**Proteome of gemcitabine-treated human PANC-1 cells, pancreatic stellate cells and their co-culture [1-201 of 605]**

Gemcitabine is a nucleoside analogue that blocks DNA synthesis and is a standard chemotherapy for pancreatic cancer, to which tumours often become resistant, partly through support from stromal stellate cells. PANC-1 pancreatic cancer cells and pancreatic stellate cells were grown alone or in co-culture, treated with gemcitabine, and whole-cell protein was digested with trypsin for label-free quantification. The co-culture is a mixed population of both cell types.

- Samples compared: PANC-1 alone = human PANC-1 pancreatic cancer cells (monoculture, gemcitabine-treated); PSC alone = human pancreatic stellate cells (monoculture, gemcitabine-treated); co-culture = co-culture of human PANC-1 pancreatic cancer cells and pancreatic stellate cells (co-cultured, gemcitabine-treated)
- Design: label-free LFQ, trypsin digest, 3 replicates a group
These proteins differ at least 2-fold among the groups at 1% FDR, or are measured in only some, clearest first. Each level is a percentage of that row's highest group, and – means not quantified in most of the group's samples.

Caldesmon (CALD1): PANC-1 alone = <1, PSC alone = 100, co-culture = 18; Filamin-C (FLNC): PANC-1 alone = <1, PSC alone = 100, co-culture = 24; Nuclear autoantigenic sperm protein (NASP): PANC-1 alone = 100, PSC alone = 1, co-culture = 89; Keratin, type II cytoskeletal 8 (KRT8): PANC-1 alone = 100, PSC alone = 2, co-culture = 97; Cellular retinoic acid-binding protein 2 (CRABP2): PANC-1 alone = 100, PSC alone = 1, co-culture = 89; Calponin-1 (CNN1): PANC-1 alone = <1, PSC alone = 100, co-culture = 18; Tropomyosin alpha-1 chain (TPM1): PANC-1 alone = 5, PSC alone = 100, co-culture = 25; Fatty acid synthase (FASN): PANC-1 alone = 100, PSC alone = 4, co-culture = 71; LIM domain only protein 7 (LMO7): PANC-1 alone = 1, PSC alone = 100, co-culture = 22; Eukaryotic translation initiation factor 4 gamma 2 (EIF4G2): PANC-1 alone = 100, PSC alone = 2, co-culture = 81; Protein AHNAK2 (AHNAK2): PANC-1 alone = 100, PSC alone = 4, co-culture = 76; Myosin-10 (MYH10): PANC-1 alone = 6, PSC alone = 100, co-culture = 22.
High mobility group protein B3 (HMGB3): PANC-1 alone = 100, PSC alone = 2, co-culture = 91; Glutaredoxin-1 (GLRX): PANC-1 alone = 3, PSC alone = 100, co-culture = 16; Tropomyosin alpha-4 chain (TPM4): PANC-1 alone = 7, PSC alone = 100, co-culture = 26; E3 ubiquitin-protein ligase HUWE1 (HUWE1): PANC-1 alone = 100, PSC alone = 4, co-culture = 80; GMP synthase [glutamine-hydrolyzing] (GMPS): PANC-1 alone = 100, PSC alone = 6, co-culture = 90; Microtubule-associated protein 1A (MAP1A): PANC-1 alone = 3, PSC alone = 100, co-culture = 17; Structural maintenance of chromosomes protein 3 (SMC3): PANC-1 alone = 100, PSC alone = 6, co-culture = 50; Proliferating cell nuclear antigen (PCNA): PANC-1 alone = 100, PSC alone = 8, co-culture = 99; Nucleolar and coiled-body phosphoprotein 1 (NOLC1): PANC-1 alone = 100, PSC alone = 4, co-culture = 69; Poly [ADP-ribose] polymerase 1 (PARP1): PANC-1 alone = 100, PSC alone = 5, co-culture = 80; CTP synthase 1 (CTPS1): PANC-1 alone = 100, PSC alone = 5, co-culture = 86; Fatty acid-binding protein 5 (FABP5): PANC-1 alone = 100, PSC alone = 8, co-culture = 85.
RNA cytosine C(5)-methyltransferase NSUN2 (NSUN2): PANC-1 alone = 100, PSC alone = 7, co-culture = 81; Probable ATP-dependent RNA helicase DDX46 (DDX46): PANC-1 alone = 100, PSC alone = 7, co-culture = 81; Leucine-rich repeat flightless-interacting protein 1 (LRRFIP1): PANC-1 alone = 100, PSC alone = 9, co-culture = 85; Tax1-binding protein 3 (TAX1BP3): PANC-1 alone = 9, PSC alone = 100, co-culture = 16; Matrin-3 (MATR3): PANC-1 alone = 100, PSC alone = 7, co-culture = 88; PALM2-AKAP2 fusion protein (PALM2AKAP2): PANC-1 alone = 4, PSC alone = 100, co-culture = 19; Signal transducer and activator of transcription 3 (STAT3): PANC-1 alone = 100, PSC alone = 8, co-culture = 75; Myosin phosphatase Rho-interacting protein (MPRIP): PANC-1 alone = 4, PSC alone = 100, co-culture = 15; Splicing factor 3B subunit 2 (SF3B2): PANC-1 alone = 95, PSC alone = 8, co-culture = 100; Jupiter microtubule associated homolog 1 (JPT1): PANC-1 alone = 100, PSC alone = 11, co-culture = 83; Cysteine and histidine-rich domain-containing protein 1 (CHORDC1): PANC-1 alone = 100, PSC alone = 13, co-culture = 84; Chloride intracellular channel protein 4 (CLIC4): PANC-1 alone = 13, PSC alone = 100, co-culture = 33.
Tubulin beta-3 chain (TUBB3): PANC-1 alone = 100, PSC alone = 8, co-culture = 96; Cysteine and glycine-rich protein 1 (CSRP1): PANC-1 alone = 9, PSC alone = 100, co-culture = 26; Ubiquitin carboxyl-terminal hydrolase 7 (USP7): PANC-1 alone = 100, PSC alone = 11, co-culture = 64; Large ribosomal subunit protein eL37 (RPL37): PANC-1 alone = 12, PSC alone = 100, co-culture = 9; PDZ and LIM domain protein 5 (PDLIM5): PANC-1 alone = 11, PSC alone = 100, co-culture = 32; Peroxiredoxin-2 (PRDX2): PANC-1 alone = 14, PSC alone = 100, co-culture = 31; Cathepsin B (CTSB): PANC-1 alone = 11, PSC alone = 100, co-culture = 22; Keratin, type I cytoskeletal 19 (KRT19): PANC-1 alone = 100, PSC alone = 8, co-culture = 92; Four and a half LIM domains protein 1 (FHL1): PANC-1 alone = 13, PSC alone = 100, co-culture = 24; PDZ and LIM domain protein 7 (PDLIM7): PANC-1 alone = 12, PSC alone = 100, co-culture = 23; Annexin A6 (ANXA6): PANC-1 alone = 11, PSC alone = 100, co-culture = 24; Ferritin heavy chain (FTH1): PANC-1 alone = 14, PSC alone = 100, co-culture = 22.
Hypoxanthine-guanine phosphoribosyltransferase (HPRT1): PANC-1 alone = 100, PSC alone = 6, co-culture = 93; EH domain-containing protein 2 (EHD2): PANC-1 alone = 13, PSC alone = 100, co-culture = 34; Ferritin light chain (FTL): PANC-1 alone = –, PSC alone = 100, co-culture = 13; Jupiter microtubule associated homolog 2 (JPT2): PANC-1 alone = 100, PSC alone = 15, co-culture = 83; Astrocytic phosphoprotein PEA-15 (PEA15): PANC-1 alone = 13, PSC alone = 100, co-culture = 21; Mitochondrial 10-formyltetrahydrofolate dehydrogenase (ALDH1L2): PANC-1 alone = –, PSC alone = 100, co-culture = 7; Nucleosome assembly protein 1-like 1 (NAP1L1): PANC-1 alone = 100, PSC alone = 16, co-culture = 87; Myeloid-derived growth factor (MYDGF): PANC-1 alone = 12, PSC alone = 100, co-culture = 28; Peptidyl-prolyl cis-trans isomerase FKBP9 (FKBP9): PANC-1 alone = 16, PSC alone = 100, co-culture = 32; Exportin-2 (CSE1L): PANC-1 alone = 100, PSC alone = 11, co-culture = 94; Nexilin (NEXN): PANC-1 alone = –, PSC alone = 100, co-culture = 13; Multifunctional procollagen lysine hydroxylase and glycosyltransferase LH3 (PLOD3): PANC-1 alone = 14, PSC alone = 100, co-culture = 40.
RNA-binding protein 3 (RBM3): PANC-1 alone = 74, PSC alone = 11, co-culture = 100; DNA-dependent protein kinase catalytic subunit (PRKDC): PANC-1 alone = 100, PSC alone = 15, co-culture = 86; SWI/SNF complex subunit SMARCC2 (SMARCC2): PANC-1 alone = 100, PSC alone = 9, co-culture = 70; LIM and cysteine-rich domains protein 1 (LMCD1): PANC-1 alone = 13, PSC alone = 100, co-culture = 23; Lysosome-associated membrane glycoprotein 1 (LAMP1): PANC-1 alone = 14, PSC alone = 100, co-culture = 19; Large ribosomal subunit protein eL28 (RPL28): PANC-1 alone = 20, PSC alone = 100, co-culture = 15; Histone-binding protein RBBP4 (RBBP4): PANC-1 alone = 100, PSC alone = 12, co-culture = 86; Bifunctional phosphoribosylaminoimidazole carboxylase/phosphoribosylaminoimidazole succinocarboxamide synthetase (PAICS): PANC-1 alone = 100, PSC alone = 18, co-culture = 96; Follistatin-related protein 1 (FSTL1): PANC-1 alone = –, PSC alone = 100, co-culture = 13; Bifunctional 3'-phosphoadenosine 5'-phosphosulfate synthase 2 (PAPSS2): PANC-1 alone = 16, PSC alone = 100, co-culture = 46; Ubiquitin carboxyl-terminal hydrolase isozyme L1 (UCHL1): PANC-1 alone = –, PSC alone = 100, co-culture = 15; Dihydropyrimidinase-related protein 2 (DPYSL2): PANC-1 alone = 19, PSC alone = 100, co-culture = 33.
Thymidylate kinase (DTYMK): PANC-1 alone = 100, PSC alone = 10, co-culture = 90; LIM and SH3 domain protein 1 (LASP1): PANC-1 alone = 19, PSC alone = 100, co-culture = 31; Large ribosomal subunit protein eL20 (RPL18A): PANC-1 alone = 19, PSC alone = 100, co-culture = 16; Calponin-3 (CNN3): PANC-1 alone = 13, PSC alone = 100, co-culture = 55; Serpin H1 (SERPINH1): PANC-1 alone = 19, PSC alone = 100, co-culture = 63; Four and a half LIM domains protein 2 (FHL2): PANC-1 alone = 21, PSC alone = 100, co-culture = 37; Cysteine and glycine-rich protein 2 (CSRP2): PANC-1 alone = –, PSC alone = 100, co-culture = 16; Stalled ribosome sensor GCN1 (GCN1): PANC-1 alone = 100, PSC alone = 17, co-culture = 93; Heat shock 70 kDa protein 4L (HSPA4L): PANC-1 alone = 100, PSC alone = 12, co-culture = 60; 1,4-alpha-glucan-branching enzyme (GBE1): PANC-1 alone = 18, PSC alone = 100, co-culture = 38; Coronin-1C (CORO1C): PANC-1 alone = 20, PSC alone = 100, co-culture = 28; Annexin A1 (ANXA1): PANC-1 alone = 19, PSC alone = 100, co-culture = 34.
DNA repair protein RAD50 (RAD50): PANC-1 alone = 100, PSC alone = 10, co-culture = 84; Large ribosomal subunit protein uL22 (RPL17): PANC-1 alone = 22, PSC alone = 100, co-culture = 19; Alpha-crystallin B chain (CRYAB): PANC-1 alone = –, PSC alone = 100, co-culture = 17; Large ribosomal subunit protein eL29 (RPL29): PANC-1 alone = 20, PSC alone = 100, co-culture = 18; Calumenin (CALU): PANC-1 alone = 22, PSC alone = 100, co-culture = 42; WD repeat-containing protein 1 (WDR1): PANC-1 alone = 23, PSC alone = 100, co-culture = 33; Plastin-3 (PLS3): PANC-1 alone = 23, PSC alone = 100, co-culture = 38; Methionine--tRNA ligase, cytoplasmic (MARS1): PANC-1 alone = 100, PSC alone = 13, co-culture = 73; Carbonyl reductase [NADPH] 1 (CBR1): PANC-1 alone = 22, PSC alone = 100, co-culture = 38; Large ribosomal subunit protein uL29 (RPL35): PANC-1 alone = 19, PSC alone = 100, co-culture = 20; Heme-binding protein 1 (HEBP1): PANC-1 alone = 18, PSC alone = 100, co-culture = 33; Leucine-rich PPR motif-containing protein, mitochondrial (LRPPRC): PANC-1 alone = 100, PSC alone = 17, co-culture = 88.
Fibroblast growth factor 2 (FGF2): PANC-1 alone = –, PSC alone = 100, co-culture = 14; 17S U2 SnRNP complex component HTATSF1 (HTATSF1): PANC-1 alone = 100, PSC alone = 19, co-culture = 73; A-kinase anchor protein 12 (AKAP12): PANC-1 alone = 100, PSC alone = 17, co-culture = 68; Large ribosomal subunit protein eL13 (RPL13): PANC-1 alone = 22, PSC alone = 100, co-culture = 20; CCN family member 2 (CCN2): PANC-1 alone = –, PSC alone = 100, co-culture = 12; Septin-11 (SEPTIN11): PANC-1 alone = 24, PSC alone = 100, co-culture = 37; Zinc finger protein ZPR1 (ZPR1): PANC-1 alone = 100, PSC alone = 12, co-culture = 74; eIF5-mimic protein 1 (BZW2): PANC-1 alone = 100, PSC alone = 24, co-culture = 94; Protein disulfide-isomerase A5 (PDIA5): PANC-1 alone = 22, PSC alone = 100, co-culture = 33; Ribosomal protein eL42-like (RPL36AL/RPL36A): PANC-1 alone = 17, PSC alone = 100, co-culture = 17; Bleomycin hydrolase (BLMH): PANC-1 alone = 100, PSC alone = 16, co-culture = 72; Gamma-adducin (ADD3): PANC-1 alone = 17, PSC alone = 100, co-culture = 18.
Plasminogen activator inhibitor 2 (SERPINB2): PANC-1 alone = –, PSC alone = 100, co-culture = 22; Delta(3,5)-Delta(2,4)-dienoyl-CoA isomerase, mitochondrial (ECH1): PANC-1 alone = 100, PSC alone = 24, co-culture = 86; Dihydropyrimidinase-related protein 3 (DPYSL3): PANC-1 alone = –, PSC alone = 100, co-culture = 20; Nuclear migration protein nudC (NUDC): PANC-1 alone = 100, PSC alone = 22, co-culture = 78; NAD(P)H dehydrogenase [quinone] 1 (NQO1): PANC-1 alone = –, PSC alone = 100, co-culture = 18; Caveolae-associated protein 1 (CAVIN1): PANC-1 alone = 21, PSC alone = 100, co-culture = 32; Transcription elongation factor A protein 1 (TCEA1): PANC-1 alone = 100, PSC alone = 14, co-culture = 78; Large ribosomal subunit protein eL14 (RPL14): PANC-1 alone = 23, PSC alone = 100, co-culture = 18; Transgelin (TAGLN): PANC-1 alone = –, PSC alone = 100, co-culture = 25; Eukaryotic translation initiation factor 3 subunit H (EIF3H): PANC-1 alone = 100, PSC alone = 12, co-culture = 57; Calcium/calmodulin-dependent protein kinase type II subunit delta (CAMK2D): PANC-1 alone = 24, PSC alone = 100, co-culture = 26; Regulator of chromosome condensation (RCC1): PANC-1 alone = 100, PSC alone = 21, co-culture = 86.
SRA stem-loop-interacting RNA-binding protein, mitochondrial (SLIRP): PANC-1 alone = 100, PSC alone = 16, co-culture = 87; Large ribosomal subunit protein uL11 (RPL12): PANC-1 alone = 26, PSC alone = 100, co-culture = 22; Cytochrome c oxidase copper chaperone (COX17): PANC-1 alone = 100, PSC alone = 22, co-culture = 74; SPARC (SPARC): PANC-1 alone = –, PSC alone = 100, co-culture = 19; Eukaryotic translation initiation factor 3 subunit L (EIF3L): PANC-1 alone = 100, PSC alone = 20, co-culture = 88; Latexin (LXN): PANC-1 alone = 100, PSC alone = 19, co-culture = 100; RuvB-like 2 (RUVBL2): PANC-1 alone = 100, PSC alone = 21, co-culture = 86; Filamin-A (FLNA): PANC-1 alone = 29, PSC alone = 100, co-culture = 44; Nicotinamide phosphoribosyltransferase (NAMPT): PANC-1 alone = 100, PSC alone = 10, co-culture = 97; Probable ATP-dependent RNA helicase DDX6 (DDX6): PANC-1 alone = 100, PSC alone = 19, co-culture = 88; Large ribosomal subunit protein uL18 (RPL5): PANC-1 alone = 25, PSC alone = 100, co-culture = 24; Collagen alpha-1(I) chain (COL1A1): PANC-1 alone = –, PSC alone = 100, co-culture = 24.
Galectin-1 (LGALS1): PANC-1 alone = 26, PSC alone = 100, co-culture = 30; T-complex protein 1 subunit alpha (TCP1): PANC-1 alone = 100, PSC alone = 29, co-culture = 88; Large ribosomal subunit protein eL8 (RPL7A): PANC-1 alone = 30, PSC alone = 100, co-culture = 24; Large ribosomal subunit protein eL33 (RPL35A): PANC-1 alone = 31, PSC alone = 100, co-culture = 21; Large ribosomal subunit protein uL13 (RPL13A): PANC-1 alone = 21, PSC alone = 100, co-culture = 19; Keratin, type I cytoskeletal 18 (KRT18): PANC-1 alone = 100, PSC alone = 19, co-culture = 92; Large ribosomal subunit protein eL6 (RPL6): PANC-1 alone = 30, PSC alone = 100, co-culture = 25; Early endosome antigen 1 (EEA1): PANC-1 alone = 29, PSC alone = 100, co-culture = 37; Large ribosomal subunit protein uL3 (RPL3): PANC-1 alone = 36, PSC alone = 100, co-culture = 24; Aldehyde dehydrogenase X, mitochondrial (ALDH1B1): PANC-1 alone = 28, PSC alone = 100, co-culture = 42; Zyxin (ZYX): PANC-1 alone = 27, PSC alone = 100, co-culture = 42; Large ribosomal subunit protein eL36 (RPL36): PANC-1 alone = 34, PSC alone = 100, co-culture = 23.
Peptidyl-prolyl cis-trans isomerase FKBP10 (FKBP10): PANC-1 alone = 24, PSC alone = 100, co-culture = 42; Myosin-9 (MYH9): PANC-1 alone = 27, PSC alone = 100, co-culture = 43; Microtubule-associated protein 1B (MAP1B): PANC-1 alone = 25, PSC alone = 100, co-culture = 39; Medium-chain specific acyl-CoA dehydrogenase, mitochondrial (ACADM): PANC-1 alone = 100, PSC alone = 23, co-culture = 87; Alpha-adducin (ADD1): PANC-1 alone = 21, PSC alone = 100, co-culture = 29; Ubiquitin-conjugating enzyme E2 N (UBE2N): PANC-1 alone = 100, PSC alone = 26, co-culture = 93; Unconventional myosin-Ib (MYO1B): PANC-1 alone = 23, PSC alone = 100, co-culture = 43; Synaptic vesicle membrane protein VAT-1 homolog (VAT1): PANC-1 alone = 26, PSC alone = 100, co-culture = 41; Large ribosomal subunit protein eL18 (RPL18): PANC-1 alone = 28, PSC alone = 100, co-culture = 21; Protein flightless-1 homolog (FLII): PANC-1 alone = 100, PSC alone = 18, co-culture = 88; Poly(rC)-binding protein 2 (PCBP2/PCBP3): PANC-1 alone = 100, PSC alone = 23, co-culture = 91; Prothymosin alpha (PTMA): PANC-1 alone = 100, PSC alone = 19, co-culture = 74.
Dual specificity mitogen-activated protein kinase kinase 1 (MAP2K1): PANC-1 alone = 94, PSC alone = 23, co-culture = 100; Ubiquitin-like FUBI-ribosomal protein eS30 fusion protein (FAU): PANC-1 alone = 21, PSC alone = 100, co-culture = 24; Glutaredoxin-3 (GLRX3): PANC-1 alone = 100, PSC alone = 22, co-culture = 98; Protein S100-A16 (S100A16): PANC-1 alone = 23, PSC alone = 100, co-culture = 44; CD44 antigen (CD44): PANC-1 alone = 100, PSC alone = 27, co-culture = 90; Eukaryotic peptide chain release factor subunit 1 (ETF1): PANC-1 alone = 97, PSC alone = 26, co-culture = 100; Nuclear protein localization protein 4 homolog (NPLOC4): PANC-1 alone = 100, PSC alone = 18, co-culture = 76; Transcriptional regulator protein Pur-beta (PURB): PANC-1 alone = 29, PSC alone = 100, co-culture = 37; Large ribosomal subunit protein uL5 (RPL11): PANC-1 alone = 30, PSC alone = 100, co-culture = 19; COP9 signalosome complex subunit 5 (COPS5): PANC-1 alone = 97, PSC alone = 17, co-culture = 100; D-aminoacyl-tRNA deacylase 1 (DTD1): PANC-1 alone = 23, PSC alone = 100, co-culture = 27; LIM domain and actin-binding protein 1 (LIMA1): PANC-1 alone = 28, PSC alone = 100, co-culture = 37.
Large ribosomal subunit protein uL24 (RPL26/RPL26L1): PANC-1 alone = 28, PSC alone = 100, co-culture = 23; Small ribosomal subunit protein uS12 (RPS23): PANC-1 alone = 29, PSC alone = 100, co-culture = 33; Large ribosomal subunit protein uL23 (RPL23A): PANC-1 alone = 31, PSC alone = 100, co-culture = 26; Splicing factor 3B subunit 3 (SF3B3): PANC-1 alone = 100, PSC alone = 20, co-culture = 92; PRKC apoptosis WT1 regulator protein (PAWR): PANC-1 alone = 25, PSC alone = 100, co-culture = 38; Programmed cell death protein 5 (PDCD5): PANC-1 alone = 100, PSC alone = 24, co-culture = 89; PDZ and LIM domain protein 2 (PDLIM2): PANC-1 alone = –, PSC alone = 100, co-culture = 23; Serrate RNA effector molecule homolog (SRRT): PANC-1 alone = 100, PSC alone = 23, co-culture = 91; Large ribosomal subunit protein uL1 (RPL10A): PANC-1 alone = 27, PSC alone = 100, co-culture = 23; AP-2 complex subunit alpha-1 (AP2A1): PANC-1 alone = 29, PSC alone = 100, co-culture = 47; Large ribosomal subunit protein uL2 (RPL8): PANC-1 alone = 31, PSC alone = 100, co-culture = 27; Actin, cytoplasmic 2 (ACTG1/ACTB): PANC-1 alone = 30, PSC alone = 100, co-culture = 41.
Ribosome-binding protein 1 (RRBP1): PANC-1 alone = 22, PSC alone = 100, co-culture = 37; Small ribosomal subunit protein uS9 (RPS16): PANC-1 alone = 34, PSC alone = 100, co-culture = 29; PDZ and LIM domain protein 4 (PDLIM4): PANC-1 alone = 17, PSC alone = 100, co-culture = 24; Unconventional myosin-Ic (MYO1C): PANC-1 alone = 29, PSC alone = 100, co-culture = 46; Large ribosomal subunit protein eL32 (RPL32): PANC-1 alone = 36, PSC alone = 100, co-culture = 23; Anillin (ANLN): PANC-1 alone = 100, PSC alone = 26, co-culture = 81; Small ribosomal subunit protein eS6 (RPS6): PANC-1 alone = 32, PSC alone = 100, co-culture = 31; Dihydrolipoyllysine-residue acetyltransferase component of pyruvate dehydrogenase complex, mitochondrial (DLAT): PANC-1 alone = 100, PSC alone = 17, co-culture = 87; Large ribosomal subunit protein uL4 (RPL4): PANC-1 alone = 33, PSC alone = 100, co-culture = 29; Small ribosomal subunit protein uS17 (RPS11): PANC-1 alone = 33, PSC alone = 100, co-culture = 32; Myosin regulatory light polypeptide 9 (MYL9): PANC-1 alone = –, PSC alone = 100, co-culture = 24; Large ribosomal subunit protein eL15 (RPL15): PANC-1 alone = 27, PSC alone = 100, co-culture = 23.
Prolyl 4-hydroxylase subunit alpha-2 (P4HA2): PANC-1 alone = 28, PSC alone = 100, co-culture = 65; Insulin-like growth factor-binding protein 7 (IGFBP7): PANC-1 alone = –, PSC alone = 100, co-culture = 24; Transportin-1 (TNPO1): PANC-1 alone = 100, PSC alone = 20, co-culture = 91; Large ribosomal subunit protein eL31 (RPL31): PANC-1 alone = 28, PSC alone = 100, co-culture = 26; Cytoplasmic aconitate hydratase (ACO1): PANC-1 alone = 100, PSC alone = 23, co-culture = 79; Secernin-1 (SCRN1): PANC-1 alone = 34, PSC alone = 100, co-culture = 41; Large ribosomal subunit protein eL34 (RPL34): PANC-1 alone = 31, PSC alone = 100, co-culture = 27; Testin (TES): PANC-1 alone = 100, PSC alone = 32, co-culture = 90; Ankycorbin (RAI14): PANC-1 alone = –, PSC alone = 100, co-culture = 24.

Stellate cells carry the highest levels of smooth-muscle-type cytoskeletal proteins such as calponin-1, caldesmon, tropomyosins TPM1 and TPM4 and non-muscle myosin MYH10. PANC-1 cells lead in keratin 8, CRABP2, fatty acid synthase and replication and nucleotide-synthesis proteins including PCNA, CTPS1 and GMPS. Co-culture levels sit close to PANC-1 alone, with stellate markers near a fifth of their monoculture level, consistent with a population dominated by cancer cells.